**Porphyromonas gingivalis W83 wild type and TonB (PG0707) mutant whole-cell proteomes on blood agar and in BHI broth (rows 1–196 of 393)**

Porphyromonas gingivalis is an anaerobic gram-negative oral bacterium linked to periodontitis. It cannot make heme and must take up hemin and iron from its host. TonB couples the inner-membrane proton motive force to outer-membrane TonB-dependent receptors, which import heme, iron complexes and other scarce nutrients. Whole cells of strain W83 and a mutant lacking the putative TonB encoded by PG0707 were compared after growth on blood agar plates or in BHI broth.

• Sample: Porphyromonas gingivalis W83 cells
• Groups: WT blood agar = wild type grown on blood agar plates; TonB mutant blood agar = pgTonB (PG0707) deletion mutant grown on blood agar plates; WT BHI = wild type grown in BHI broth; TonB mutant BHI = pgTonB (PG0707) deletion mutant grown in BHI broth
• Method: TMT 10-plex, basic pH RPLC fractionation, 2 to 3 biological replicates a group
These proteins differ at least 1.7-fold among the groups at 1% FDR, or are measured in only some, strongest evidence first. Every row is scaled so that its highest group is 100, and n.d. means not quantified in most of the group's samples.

Uncharacterized protein (PG_0929): WT blood agar = 49, TonB mutant blood agar = 11, WT BHI = 100, TonB mutant BHI = 9; TonB protein, putative (PG_0785): WT blood agar = 69, TonB mutant blood agar = 8, WT BHI = 100, TonB mutant BHI = 14; Large ribosomal subunit protein bL20 (rplT): WT blood agar = 11, TonB mutant blood agar = 47, WT BHI = 9, TonB mutant BHI = 100; NAD dependent protein (PG_1504): WT blood agar = 100, TonB mutant blood agar = 7, WT BHI = 7, TonB mutant BHI = 15; GTPase Der (der): WT blood agar = 8, TonB mutant blood agar = 33, WT BHI = 12, TonB mutant BHI = 100; CRISPR-associated protein, TM1811 family (PG_1987): WT blood agar = 77, TonB mutant blood agar = 12, WT BHI = 100, TonB mutant BHI = 17; CRISPR-associated helicase Cas3 (cas3): WT blood agar = 94, TonB mutant blood agar = 12, WT BHI = 100, TonB mutant BHI = 17; Uncharacterized protein (PG_0614): WT blood agar = 100, TonB mutant blood agar = 11, WT BHI = 86, TonB mutant BHI = 24; HTH hxlR-type domain-containing protein (PG_0823): WT blood agar = 64, TonB mutant blood agar = 13, WT BHI = 100, TonB mutant BHI = 13; SPOR domain-containing protein (PG_0624): WT blood agar = 15, TonB mutant blood agar = 94, WT BHI = 23, TonB mutant BHI = 100; DUF3467 domain-containing protein (PG_1219): WT blood agar = 15, TonB mutant blood agar = 100, WT BHI = 18, TonB mutant BHI = 75; Uncharacterized protein (PG_1988): WT blood agar = 75, TonB mutant blood agar = 13, WT BHI = 100, TonB mutant BHI = 21; RNA-binding protein (PG_0627): WT blood agar = 11, TonB mutant blood agar = 90, WT BHI = 17, TonB mutant BHI = 100; Type I-PGING CRISPR-associated protein Cas5p (PG_2019): WT blood agar = 100, TonB mutant blood agar = 13, WT BHI = 88, TonB mutant BHI = 20; Cytochrome d ubiquinol oxidase, subunit I (cydA): WT blood agar = 100, TonB mutant blood agar = 10, WT BHI = 19, TonB mutant BHI = 19; Outer membrane protein beta-barrel domain-containing protein (PG_2112): WT blood agar = 86, TonB mutant blood agar = 19, WT BHI = 100, TonB mutant BHI = 17; Type I-PGING CRISPR-associated protein Cas8c/Csp2 (PG_2018): WT blood agar = 100, TonB mutant blood agar = 18, WT BHI = 99, TonB mutant BHI = 25; Conserved domain protein (PG_1754): WT blood agar = 100, TonB mutant blood agar = 19, WT BHI = 57, TonB mutant BHI = 18; Uncharacterized protein (PG_0338): WT blood agar = 88, TonB mutant blood agar = 15, WT BHI = 100, TonB mutant BHI = 23; DUF4835 domain-containing protein (PG_1850): WT blood agar = 19, TonB mutant blood agar = 100, WT BHI = 23, TonB mutant BHI = 92; Pyridine nucleotide-disulphide oxidoreductase family protein (PG_0174): WT blood agar = 100, TonB mutant blood agar = 16, WT BHI = 87, TonB mutant BHI = 28; Lipocalin-like domain-containing protein (PG_1634): WT blood agar = 14, TonB mutant blood agar = 100, WT BHI = 16, TonB mutant BHI = 83; Large ribosomal subunit protein uL18 (rplR): WT blood agar = 17, TonB mutant blood agar = 96, WT BHI = 19, TonB mutant BHI = 100; TonB-dependent receptor plug domain-containing protein (PG_1414): WT blood agar = 100, TonB mutant blood agar = 16, WT BHI = 74, TonB mutant BHI = 29; TPR domain protein (PG_1130): WT blood agar = 88, TonB mutant blood agar = 17, WT BHI = 100, TonB mutant BHI = 23; Uncharacterized protein (PG_0613): WT blood agar = 100, TonB mutant blood agar = 14, WT BHI = 68, TonB mutant BHI = 21; Ferric uptake transcriptional regulator (fur): WT blood agar = 12, TonB mutant blood agar = 49, WT BHI = 13, TonB mutant BHI = 100.
Large ribosomal subunit protein bL35 (rpmI): WT blood agar = 67, TonB mutant blood agar = 21, WT BHI = 100, TonB mutant BHI = 18; 2-oxoglutarate oxidoreductase, beta subunit (PG_1810): WT blood agar = 21, TonB mutant blood agar = 100, WT BHI = 24, TonB mutant BHI = 72; Immunoreactive 61 kDa antigen PG91 (PG_2102): WT blood agar = 15, TonB mutant blood agar = 8, WT BHI = 100, TonB mutant BHI = 14; Radical SAM domain protein (PG_1505): WT blood agar = 100, TonB mutant blood agar = 13, WT BHI = 16, TonB mutant BHI = 36; Type I restriction enzyme R protein N-terminal domain-containing protein (PG_0947): WT blood agar = 21, TonB mutant blood agar = 100, WT BHI = 19, TonB mutant BHI = 60; Gliding motility protein (PG_1035): WT blood agar = 97, TonB mutant blood agar = 14, WT BHI = 100, TonB mutant BHI = 33; Uncharacterized protein (PG_1795): WT blood agar = 88, TonB mutant blood agar = 17, WT BHI = 100, TonB mutant BHI = 29; N5-carboxyaminoimidazole ribonucleotide mutase (purE): WT blood agar = 100, TonB mutant blood agar = 28, WT BHI = 77, TonB mutant BHI = 19; CRISPR-associated protein, TM1792 family (PG_1985): WT blood agar = 84, TonB mutant blood agar = 16, WT BHI = 100, TonB mutant BHI = 25; Lipoprotein, putative (PG_0717): WT blood agar = 100, TonB mutant blood agar = 19, WT BHI = 57, TonB mutant BHI = 26; Iron dependent repressor, putative (PG_1044): WT blood agar = 13, TonB mutant blood agar = 31, WT BHI = 14, TonB mutant BHI = 100; Thiol protease (tpr): WT blood agar = 13, TonB mutant blood agar = 11, WT BHI = 100, TonB mutant BHI = 21; Nicotinate-nucleotide pyrophosphorylase (nadC): WT blood agar = 21, TonB mutant blood agar = 70, WT BHI = 27, TonB mutant BHI = 100; Ribosome-binding ATPase YchF (ychF): WT blood agar = 25, TonB mutant blood agar = 79, WT BHI = 23, TonB mutant BHI = 100; Lipoprotein, putative (PG_0288): WT blood agar = 23, TonB mutant blood agar = 100, WT BHI = 24, TonB mutant BHI = 51; Hydroxylamine reductase (hcp): WT blood agar = 9, TonB mutant blood agar = 13, WT BHI = 13, TonB mutant BHI = 100; Elongation factor P 1 (efp1): WT blood agar = 15, TonB mutant blood agar = 95, WT BHI = 13, TonB mutant BHI = 100; Transcriptional regulator, putative (PG_0857): WT blood agar = 84, TonB mutant blood agar = 25, WT BHI = 100, TonB mutant BHI = 24; Uncharacterized protein (PG_1133): WT blood agar = 20, TonB mutant blood agar = 73, WT BHI = 34, TonB mutant BHI = 100; Glycosyl transferase, group 1 family protein (PG_1345): WT blood agar = 13, TonB mutant blood agar = 100, WT BHI = 22, TonB mutant BHI = 56; Cytidylate kinase (cmk): WT blood agar = 24, TonB mutant blood agar = 96, WT BHI = 28, TonB mutant BHI = 100; UvrABC system protein B (uvrB): WT blood agar = 14, TonB mutant blood agar = 29, WT BHI = 17, TonB mutant BHI = 100; Outer membrane protein beta-barrel domain-containing protein (PG_1715): WT blood agar = 86, TonB mutant blood agar = 21, WT BHI = 100, TonB mutant BHI = 33; Outer membrane protein 41 (PG_0695): WT blood agar = 100, TonB mutant blood agar = 24, WT BHI = 90, TonB mutant BHI = 26; Outer membrane efflux protein (PG_0538): WT blood agar = 100, TonB mutant blood agar = 20, WT BHI = 28, TonB mutant BHI = 30; Polysaccharide export protein, BexD/CtrA/VexA family (PG_0437): WT blood agar = 100, TonB mutant blood agar = 17, WT BHI = 84, TonB mutant BHI = 37; Small ribosomal subunit protein uS11 (rpsK): WT blood agar = 17, TonB mutant blood agar = 100, WT BHI = 19, TonB mutant BHI = 54.
ABC transporter, permease protein, putative (PG_1665): WT blood agar = 100, TonB mutant blood agar = 23, WT BHI = 81, TonB mutant BHI = 23; Cupin type-2 domain-containing protein (PG_0323): WT blood agar = 14, TonB mutant blood agar = 100, WT BHI = 18, TonB mutant BHI = 93; DUF7689 domain-containing protein (PG_1507): WT blood agar = 100, TonB mutant blood agar = 18, WT BHI = 23, TonB mutant BHI = 34; Nucleoid-associated protein NdpA (PG_0832): WT blood agar = 100, TonB mutant blood agar = 23, WT BHI = 87, TonB mutant BHI = 25; McrBC restriction endonuclease system, McrB subunit, putative (PG_0971): WT blood agar = 54, TonB mutant blood agar = 13, WT BHI = 100, TonB mutant BHI = 25; ABC transporter, ATP-binding protein (PG_1760): WT blood agar = 13, TonB mutant blood agar = 21, WT BHI = 17, TonB mutant BHI = 100; DNA-binding protein, histone-like family (PG_0853): WT blood agar = 92, TonB mutant blood agar = 27, WT BHI = 100, TonB mutant BHI = 24; Energy transducer TonB (PG_0633): WT blood agar = 24, TonB mutant blood agar = 100, WT BHI = 19, TonB mutant BHI = 61; Large ribosomal subunit protein bL33 (rpmG): WT blood agar = 24, TonB mutant blood agar = 69, WT BHI = 20, TonB mutant BHI = 100; DNA-binding protein, histone-like family (PG_1389): WT blood agar = 24, TonB mutant blood agar = 100, WT BHI = 28, TonB mutant BHI = 68; Ribonuclease Y (rny): WT blood agar = 70, TonB mutant blood agar = 25, WT BHI = 100, TonB mutant BHI = 32; DUF2795 domain-containing protein (PG_0286): WT blood agar = 23, TonB mutant blood agar = 100, WT BHI = 23, TonB mutant BHI = 73; DUF3575 domain-containing protein (PG_2168): WT blood agar = 70, TonB mutant blood agar = 20, WT BHI = 100, TonB mutant BHI = 35; DnaK suppressor protein, putative (PG_1597): WT blood agar = 27, TonB mutant blood agar = 100, WT BHI = 18, TonB mutant BHI = 64; 2-oxoglutarate oxidoreductase, alpha subunit (PG_1812): WT blood agar = 28, TonB mutant blood agar = 100, WT BHI = 31, TonB mutant BHI = 87; Small ribosomal subunit protein bS6 (rpsF): WT blood agar = 25, TonB mutant blood agar = 91, WT BHI = 24, TonB mutant BHI = 100; Phage holin family protein (PG_2049): WT blood agar = 100, TonB mutant blood agar = 25, WT BHI = 68, TonB mutant BHI = 28; Thioesterase family protein (PG_1543): WT blood agar = 22, TonB mutant blood agar = 100, WT BHI = 20, TonB mutant BHI = 79; Outer membrane protein beta-barrel domain-containing protein (PG_0083): WT blood agar = 100, TonB mutant blood agar = 32, WT BHI = 58, TonB mutant BHI = 26; Immunoreactive 46 kDa antigen PG99 (PG_1798): WT blood agar = 100, TonB mutant blood agar = 26, WT BHI = 31, TonB mutant BHI = 26; Pyridoxine/pyridoxamine 5'-phosphate oxidase (pdxH): WT blood agar = 24, TonB mutant blood agar = 100, WT BHI = 33, TonB mutant BHI = 82; Uncharacterized protein (PG_0541): WT blood agar = 100, TonB mutant blood agar = 22, WT BHI = 31, TonB mutant BHI = 37; CRISPR-associated protein, TM1791 family (PG_1983): WT blood agar = 81, TonB mutant blood agar = 19, WT BHI = 100, TonB mutant BHI = 33; Thioredoxin, putative (PG_0616): WT blood agar = 100, TonB mutant blood agar = 23, WT BHI = 97, TonB mutant BHI = 33; YkgG family protein (PG_1173): WT blood agar = 26, TonB mutant blood agar = 100, WT BHI = 27, TonB mutant BHI = 66; PASTA domain-containing protein (PG_0731): WT blood agar = 23, TonB mutant blood agar = 76, WT BHI = 34, TonB mutant BHI = 100; TPR domain protein (PG_0982): WT blood agar = 100, TonB mutant blood agar = 23, WT BHI = 98, TonB mutant BHI = 24.
TPR domain protein (PG_1967): WT blood agar = 25, TonB mutant blood agar = 100, WT BHI = 27, TonB mutant BHI = 68; Purine nucleoside phosphorylase (PG_0558): WT blood agar = 66, TonB mutant blood agar = 17, WT BHI = 100, TonB mutant BHI = 35; Na(+)-translocating NADH-quinone reductase subunit C (nqrC): WT blood agar = 82, TonB mutant blood agar = 36, WT BHI = 100, TonB mutant BHI = 27; Iron compound ABC transporter, periplasmic iron compound-binding protein, putative (PG_0648): WT blood agar = 100, TonB mutant blood agar = 27, WT BHI = 99, TonB mutant BHI = 24; DUF1343 domain-containing protein (PG_0231): WT blood agar = 100, TonB mutant blood agar = 19, WT BHI = 94, TonB mutant BHI = 31; DUF4827 domain-containing protein (PG_1093): WT blood agar = 81, TonB mutant blood agar = 35, WT BHI = 100, TonB mutant BHI = 28; Porin (PG_1382): WT blood agar = 82, TonB mutant blood agar = 19, WT BHI = 100, TonB mutant BHI = 31; GLPGLI family protein (PG_1908): WT blood agar = 56, TonB mutant blood agar = 17, WT BHI = 100, TonB mutant BHI = 24; tRNA (guanine-N(1)-)-methyltransferase (trmD): WT blood agar = 21, TonB mutant blood agar = 86, WT BHI = 21, TonB mutant BHI = 100; L-aspartate oxidase (nadB): WT blood agar = 27, TonB mutant blood agar = 100, WT BHI = 27, TonB mutant BHI = 73; Cell-division ATP-binding protein (ftsE): WT blood agar = 27, TonB mutant blood agar = 100, WT BHI = 28, TonB mutant BHI = 69; Fe-S protein maturation auxiliary factor PG_1777 (PG_1777): WT blood agar = 24, TonB mutant blood agar = 100, WT BHI = 25, TonB mutant BHI = 80; Thioredoxin family protein (PG_0275): WT blood agar = 25, TonB mutant blood agar = 94, WT BHI = 31, TonB mutant BHI = 100; Hemagglutinin A (hagA): WT blood agar = 100, TonB mutant blood agar = 24, WT BHI = 91, TonB mutant BHI = 35; CRISPR-associated protein, TM1793 family (PG_1986): WT blood agar = 98, TonB mutant blood agar = 26, WT BHI = 100, TonB mutant BHI = 32; GTPase Obg (obg): WT blood agar = 28, TonB mutant blood agar = 75, WT BHI = 33, TonB mutant BHI = 100; Outer membrane protein beta-barrel domain-containing protein (PG_0409): WT blood agar = 100, TonB mutant blood agar = 22, WT BHI = 78, TonB mutant BHI = 42; Redox-sensing transcriptional repressor Rex (rex): WT blood agar = 32, TonB mutant blood agar = 95, WT BHI = 29, TonB mutant BHI = 100; Outer membrane protein beta-barrel domain-containing protein (PG_1757): WT blood agar = 79, TonB mutant blood agar = 24, WT BHI = 100, TonB mutant BHI = 31; Uncharacterized protein (PG_0410): WT blood agar = 100, TonB mutant blood agar = 19, WT BHI = 70, TonB mutant BHI = 31; CTP synthase (pyrG): WT blood agar = 28, TonB mutant blood agar = 58, WT BHI = 28, TonB mutant BHI = 100; 3-dehydroquinate dehydratase (aroQ): WT blood agar = 29, TonB mutant blood agar = 100, WT BHI = 30, TonB mutant BHI = 97; Outer membrane efflux protein, putative (PG_0094): WT blood agar = 100, TonB mutant blood agar = 36, WT BHI = 94, TonB mutant BHI = 29; Transcriptional regulator, putative (PG_1053): WT blood agar = 24, TonB mutant blood agar = 64, WT BHI = 27, TonB mutant BHI = 100; 50S ribosomal protein L13 (rplM): WT blood agar = 29, TonB mutant blood agar = 100, WT BHI = 25, TonB mutant BHI = 100; MazG family protein (PG_1703): WT blood agar = 29, TonB mutant blood agar = 100, WT BHI = 32, TonB mutant BHI = 90; Uncharacterized protein (PG_1071): WT blood agar = 76, TonB mutant blood agar = 22, WT BHI = 100, TonB mutant BHI = 31.
Mannose-6-phosphate isomerase, class I (manA): WT blood agar = 29, TonB mutant blood agar = 95, WT BHI = 29, TonB mutant BHI = 100; Succinate-semialdehyde dehydrogenase (sucD): WT blood agar = 30, TonB mutant blood agar = 100, WT BHI = 42, TonB mutant BHI = 82; Multifunctional fusion protein (msrA): WT blood agar = 29, TonB mutant blood agar = 100, WT BHI = 33, TonB mutant BHI = 73; Conserved domain protein (PG_0363): WT blood agar = 100, TonB mutant blood agar = 35, WT BHI = 82, TonB mutant BHI = 24; Folylpolyglutamate synthase (folC): WT blood agar = 27, TonB mutant blood agar = 100, WT BHI = 29, TonB mutant BHI = 63; DUF4290 domain-containing protein (PG_1367): WT blood agar = 26, TonB mutant blood agar = 100, WT BHI = 26, TonB mutant BHI = 69; Large ribosomal subunit protein uL29 (rpmC): WT blood agar = 21, TonB mutant blood agar = 91, WT BHI = 34, TonB mutant BHI = 100; Transcriptional regulator, Crp family (PG_1573): WT blood agar = 19, TonB mutant blood agar = 34, WT BHI = 19, TonB mutant BHI = 100; Peptide chain release factor 3 (prfC): WT blood agar = 19, TonB mutant blood agar = 40, WT BHI = 27, TonB mutant BHI = 100; Type I restriction-modification system, M subunit, putative (PG_1469): WT blood agar = 96, TonB mutant blood agar = 26, WT BHI = 100, TonB mutant BHI = 31; 6-carboxy-5,6,7,8-tetrahydropterin synthase (PG_1056): WT blood agar = 100, TonB mutant blood agar = 30, WT BHI = 96, TonB mutant BHI = 32; SIS domain protein (PG_0087): WT blood agar = 32, TonB mutant blood agar = 98, WT BHI = 33, TonB mutant BHI = 100; Mrr restriction system protein (mrr): WT blood agar = 100, TonB mutant blood agar = 27, WT BHI = 83, TonB mutant BHI = 29; Porin (PG_0326): WT blood agar = 100, TonB mutant blood agar = 20, WT BHI = 52, TonB mutant BHI = 29; Endonuclease MutS2 (mutS2): WT blood agar = 85, TonB mutant blood agar = 26, WT BHI = 100, TonB mutant BHI = 46; UPF0246 protein PG_1544 (PG_1544): WT blood agar = 100, TonB mutant blood agar = 31, WT BHI = 65, TonB mutant BHI = 31; Small ribosomal subunit protein uS19 (rpsS): WT blood agar = 27, TonB mutant blood agar = 85, WT BHI = 29, TonB mutant BHI = 100; TPR domain protein (PG_2227): WT blood agar = 31, TonB mutant blood agar = 83, WT BHI = 36, TonB mutant BHI = 100; TPR domain protein (PG_1385): WT blood agar = 23, TonB mutant blood agar = 100, WT BHI = 30, TonB mutant BHI = 75; Uroporphyrinogen-III synthase HemD, putative (PG_0202): WT blood agar = 32, TonB mutant blood agar = 97, WT BHI = 35, TonB mutant BHI = 100; DNA gyrase subunit B (gyrB): WT blood agar = 34, TonB mutant blood agar = 84, WT BHI = 37, TonB mutant BHI = 100; 4-hydroxybutyrate CoA-transferase (abfT-1): WT blood agar = 29, TonB mutant blood agar = 100, WT BHI = 36, TonB mutant BHI = 74; 2-amino-4-hydroxy-6-hydroxymethyldihydropteridine pyrophosphokinase (PG_0886): WT blood agar = 28, TonB mutant blood agar = 100, WT BHI = 23, TonB mutant BHI = 90; Outer membrane protein 40 (PG_0694): WT blood agar = 100, TonB mutant blood agar = 32, WT BHI = 94, TonB mutant BHI = 35; DUF3298 domain-containing protein (PG_1308): WT blood agar = 100, TonB mutant blood agar = 27, WT BHI = 84, TonB mutant BHI = 29; SpoOJ protein (spo0J): WT blood agar = 31, TonB mutant blood agar = 100, WT BHI = 36, TonB mutant BHI = 79; DNA topoisomerase IV, A subunit, putative (PG_1622): WT blood agar = 100, TonB mutant blood agar = 29, WT BHI = 95, TonB mutant BHI = 38.
Signal peptidase I (PG_2000): WT blood agar = 95, TonB mutant blood agar = 21, WT BHI = 100, TonB mutant BHI = 38; 3-phosphoshikimate 1-carboxyvinyltransferase (aroA): WT blood agar = 100, TonB mutant blood agar = 32, WT BHI = 81, TonB mutant BHI = 37; Orotate phosphoribosyltransferase (pyrE): WT blood agar = 33, TonB mutant blood agar = 100, WT BHI = 28, TonB mutant BHI = 79; DUF2764 domain-containing protein (PG_1802): WT blood agar = 100, TonB mutant blood agar = 38, WT BHI = 87, TonB mutant BHI = 31; dITP/XTP pyrophosphatase (PG_1603): WT blood agar = 29, TonB mutant blood agar = 100, WT BHI = 31, TonB mutant BHI = 64; Indolepyruvate ferredoxin oxidoreductase, beta subunit (iorB): WT blood agar = 29, TonB mutant blood agar = 100, WT BHI = 32, TonB mutant BHI = 83; Large ribosomal subunit protein bL27 (rpmA): WT blood agar = 25, TonB mutant blood agar = 88, WT BHI = 34, TonB mutant BHI = 100; L-asparaginase (ansA): WT blood agar = 27, TonB mutant blood agar = 100, WT BHI = 31, TonB mutant BHI = 66; Helicase, SNF2/RAD54 family (PG_0861): WT blood agar = 100, TonB mutant blood agar = 31, WT BHI = 100, TonB mutant BHI = 42; Outer membrane efflux protein (PG_0063): WT blood agar = 100, TonB mutant blood agar = 20, WT BHI = 27, TonB mutant BHI = 43; NodB homology domain-containing protein (PG_0114): WT blood agar = 100, TonB mutant blood agar = 29, WT BHI = 78, TonB mutant BHI = 33; Biotin synthase (bioB): WT blood agar = 30, TonB mutant blood agar = 100, WT BHI = 30, TonB mutant BHI = 69; ATP-dependent dethiobiotin synthetase BioD (bioD): WT blood agar = 37, TonB mutant blood agar = 99, WT BHI = 33, TonB mutant BHI = 100; SnoaL-like domain-containing protein (PG_1451): WT blood agar = 21, TonB mutant blood agar = 26, WT BHI = 100, TonB mutant BHI = 40; Hemagglutinin protein HagE (hagE): WT blood agar = 94, TonB mutant blood agar = 35, WT BHI = 100, TonB mutant BHI = 31; DUF4294 domain-containing protein (PG_2030): WT blood agar = 100, TonB mutant blood agar = 34, WT BHI = 73, TonB mutant BHI = 26; Phosphatidylserine decarboxylase proenzyme (psd): WT blood agar = 100, TonB mutant blood agar = 35, WT BHI = 85, TonB mutant BHI = 33; Lipoprotein, putative (PG_0611): WT blood agar = 100, TonB mutant blood agar = 23, WT BHI = 66, TonB mutant BHI = 46; HipA-like C-terminal domain-containing protein (PG_0859): WT blood agar = 78, TonB mutant blood agar = 35, WT BHI = 100, TonB mutant BHI = 36; Hemagglutinin protein HagC (PG_1975): WT blood agar = 86, TonB mutant blood agar = 34, WT BHI = 100, TonB mutant BHI = 33; G/U mismatch-specific DNA glycosylase, putative (PG_0908): WT blood agar = 22, TonB mutant blood agar = 26, WT BHI = 27, TonB mutant BHI = 100; Signal recognition particle protein (ffh): WT blood agar = 35, TonB mutant blood agar = 96, WT BHI = 44, TonB mutant BHI = 100; Membrane bound regulatory protein, putative (PG_1623): WT blood agar = 91, TonB mutant blood agar = 31, WT BHI = 100, TonB mutant BHI = 42; RNA polymerase Rpb6 (PG_1217): WT blood agar = 34, TonB mutant blood agar = 100, WT BHI = 30, TonB mutant BHI = 74; Exonuclease (PG_1852): WT blood agar = 32, TonB mutant blood agar = 100, WT BHI = 36, TonB mutant BHI = 79; Glycosyl hydrolase family 109 protein (PG_0664): WT blood agar = 100, TonB mutant blood agar = 29, WT BHI = 85, TonB mutant BHI = 35; DNA-binding protein, histone-like family (PG_1205): WT blood agar = 92, TonB mutant blood agar = 44, WT BHI = 100, TonB mutant BHI = 33.
TonB-dependent receptor, putative (PG_1899): WT blood agar = 70, TonB mutant blood agar = 29, WT BHI = 23, TonB mutant BHI = 100; Sua5/YciO/YrdC/YwlC family protein (PG_1963): WT blood agar = 33, TonB mutant blood agar = 89, WT BHI = 39, TonB mutant BHI = 100; YitT family protein (PG_1953): WT blood agar = 80, TonB mutant blood agar = 36, WT BHI = 100, TonB mutant BHI = 35; Type II DNA modification methyltransferase, putative (PG_1696): WT blood agar = 100, TonB mutant blood agar = 38, WT BHI = 73, TonB mutant BHI = 27; Glutamate synthase, small subunit (gltD): WT blood agar = 35, TonB mutant blood agar = 100, WT BHI = 33, TonB mutant BHI = 82; Sodium:solute symporter family protein (PG_1101): WT blood agar = 82, TonB mutant blood agar = 34, WT BHI = 100, TonB mutant BHI = 35; Type IX secretion system protein PorV domain-containing protein (PG_0027): WT blood agar = 38, TonB mutant blood agar = 100, WT BHI = 38, TonB mutant BHI = 66; Leucine--tRNA ligase (leuS): WT blood agar = 39, TonB mutant blood agar = 100, WT BHI = 38, TonB mutant BHI = 87; DUF4393 domain-containing protein (PG_0854): WT blood agar = 89, TonB mutant blood agar = 25, WT BHI = 100, TonB mutant BHI = 47; Nucleotide modification associated domain-containing protein (PG_0621): WT blood agar = 33, TonB mutant blood agar = 100, WT BHI = 46, TonB mutant BHI = 97; MutS family protein (PG_1072): WT blood agar = 77, TonB mutant blood agar = 49, WT BHI = 100, TonB mutant BHI = 32; CRISPR type III-B/RAMP module-associated protein Cmr5 (PG_1984): WT blood agar = 85, TonB mutant blood agar = 24, WT BHI = 100, TonB mutant BHI = 57; Ribosomal RNA large subunit methyltransferase H (rlmH): WT blood agar = 31, TonB mutant blood agar = 96, WT BHI = 38, TonB mutant BHI = 100; Phosphoglycerate mutase family protein (PG_0704): WT blood agar = 33, TonB mutant blood agar = 89, WT BHI = 41, TonB mutant BHI = 100; Aminomethyltransferase (gcvT): WT blood agar = 33, TonB mutant blood agar = 100, WT BHI = 37, TonB mutant BHI = 95; POT family protein (PG_2082): WT blood agar = 86, TonB mutant blood agar = 37, WT BHI = 100, TonB mutant BHI = 41; Pyruvoyl-dependent arginine decarboxylase AaxB (PG_0903): WT blood agar = 75, TonB mutant blood agar = 29, WT BHI = 100, TonB mutant BHI = 37; ATPase, MoxR family (PG_1579): WT blood agar = 33, TonB mutant blood agar = 100, WT BHI = 35, TonB mutant BHI = 89; Methylmalonyl-CoA mutase large subunit (mutB): WT blood agar = 57, TonB mutant blood agar = 36, WT BHI = 100, TonB mutant BHI = 37; 2-oxoglutarate oxidoreductase, gamma subunit (PG_1809): WT blood agar = 39, TonB mutant blood agar = 100, WT BHI = 42, TonB mutant BHI = 85; Efflux transporter, MFP component, RND family (PG_0539): WT blood agar = 100, TonB mutant blood agar = 48, WT BHI = 30, TonB mutant BHI = 54; Uncharacterized protein (PG_1164): WT blood agar = 100, TonB mutant blood agar = 36, WT BHI = 97, TonB mutant BHI = 42; Hydrolase, putative (PG_0783): WT blood agar = 100, TonB mutant blood agar = 26, WT BHI = 88, TonB mutant BHI = 45; NAD(P)H dehydrogenase, quinone family, putative (PG_1816): WT blood agar = 63, TonB mutant blood agar = 36, WT BHI = 100, TonB mutant BHI = 32; Sialidase, putative (PG_0352): WT blood agar = 89, TonB mutant blood agar = 36, WT BHI = 100, TonB mutant BHI = 29; Outer membrane protein beta-barrel domain-containing protein (PG_2106): WT blood agar = 32, TonB mutant blood agar = 100, WT BHI = 38, TonB mutant BHI = 53; Uncharacterized protein (PG_1439): WT blood agar = 50, TonB mutant blood agar = 26, WT BHI = 100, TonB mutant BHI = 27.
Lipoprotein, putative (PG_0183): WT blood agar = 63, TonB mutant blood agar = 32, WT BHI = 100, TonB mutant BHI = 48; Uncharacterized protein (PG_1139): WT blood agar = 42, TonB mutant blood agar = 100, WT BHI = 35, TonB mutant BHI = 73; HIT family protein (PG_1687): WT blood agar = 55, TonB mutant blood agar = 27, WT BHI = 100, TonB mutant BHI = 28; TonB-dependent receptor (PG_0668): WT blood agar = 100, TonB mutant blood agar = 35, WT BHI = 84, TonB mutant BHI = 44; DUF3298 domain-containing protein (PG_0466): WT blood agar = 35, TonB mutant blood agar = 71, WT BHI = 31, TonB mutant BHI = 100; Nitroreductase family protein (PG_0310): WT blood agar = 100, TonB mutant blood agar = 39, WT BHI = 96, TonB mutant BHI = 38; Phenylalanine--tRNA ligase alpha subunit (pheS): WT blood agar = 38, TonB mutant blood agar = 100, WT BHI = 40, TonB mutant BHI = 99.

Several CRISPR-Cas proteins (Cas3, Cas5p, Cas8c/Csp2 and PG_1987) and a TonB-dependent receptor (PG_1414) are much lower in the mutant under both growth conditions. The ferric uptake regulator Fur and the ribosomal proteins bL20 and uL18 are higher in the mutant. The mutant is a single engineered strain compared with its parent, so some differences may come from secondary changes rather than from the missing TonB itself.